# Fatty acids, bile acids and oxylipins in human stool microbiota cultured ex vivo with or without maslinic acid

Stool from healthy human donors was homogenized and diluted into a rich defined medium containing sugars, amino acids, nucleotides, vitamins and heme. The resulting gut microbial communities were sampled at the start and after 48 hours of culture, with or without maslinic acid, a pentacyclic triterpenoid acid found in olives. Reversed-phase negative-mode LC-MS mainly captures free fatty acids, hydroxy and dicarboxylic acids, bile acids and oxidized lipids.

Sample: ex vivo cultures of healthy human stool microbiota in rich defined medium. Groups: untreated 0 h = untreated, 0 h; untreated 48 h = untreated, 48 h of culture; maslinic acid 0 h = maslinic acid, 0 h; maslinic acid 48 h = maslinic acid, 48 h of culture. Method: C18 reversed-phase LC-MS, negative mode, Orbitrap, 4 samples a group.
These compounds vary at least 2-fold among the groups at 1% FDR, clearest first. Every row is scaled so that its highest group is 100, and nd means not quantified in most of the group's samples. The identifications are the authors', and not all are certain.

Ribothymidine: untreated 0 h = 100, untreated 48 h = 3, maslinic acid 0 h = 89, maslinic acid 48 h = 8; 3-Hydroxyoctanoic acid: untreated 0 h = 16, untreated 48 h = 78, maslinic acid 0 h = 15, maslinic acid 48 h = 100; Deoxycholic acid: untreated 0 h = 94, untreated 48 h = 18, maslinic acid 0 h = 100, maslinic acid 48 h = 12; 2-Hydroxypalmitic acid: untreated 0 h = 99, untreated 48 h = 28, maslinic acid 0 h = 100, maslinic acid 48 h = 37; 3-Hydroxydecanoic acid: untreated 0 h = 14, untreated 48 h = 100, maslinic acid 0 h = 12, maslinic acid 48 h = 93; Oleic acid: untreated 0 h = 68, untreated 48 h = 28, maslinic acid 0 h = 100, maslinic acid 48 h = 26; Adrenic acid: untreated 0 h = 89, untreated 48 h = 28, maslinic acid 0 h = 100, maslinic acid 48 h = 39; 13-HODE: untreated 0 h = 100, untreated 48 h = 33, maslinic acid 0 h = 75, maslinic acid 48 h = 27; 2-Hydroxymyristic acid: untreated 0 h = 100, untreated 48 h = 41, maslinic acid 0 h = 93, maslinic acid 48 h = 38; 5-HETE: untreated 0 h = 83, untreated 48 h = 49, maslinic acid 0 h = 100, maslinic acid 48 h = 47; 2-Hydroxystearic acid: untreated 0 h = 97, untreated 48 h = 49, maslinic acid 0 h = 100, maslinic acid 48 h = 56.

Ribothymidine and deoxycholic acid fall steeply over 48 hours of culture, while the medium-chain 3-hydroxy fatty acids (3-hydroxyoctanoic and 3-hydroxydecanoic acid), which are intermediates of bacterial fatty acid synthesis and components of bacterial lipid A, rise several-fold. At each time point, the profiles with and without maslinic acid look much alike. Start-of-culture samples still carry compounds from the donors' diet and host, so early levels reflect the stool itself as well as the microbes.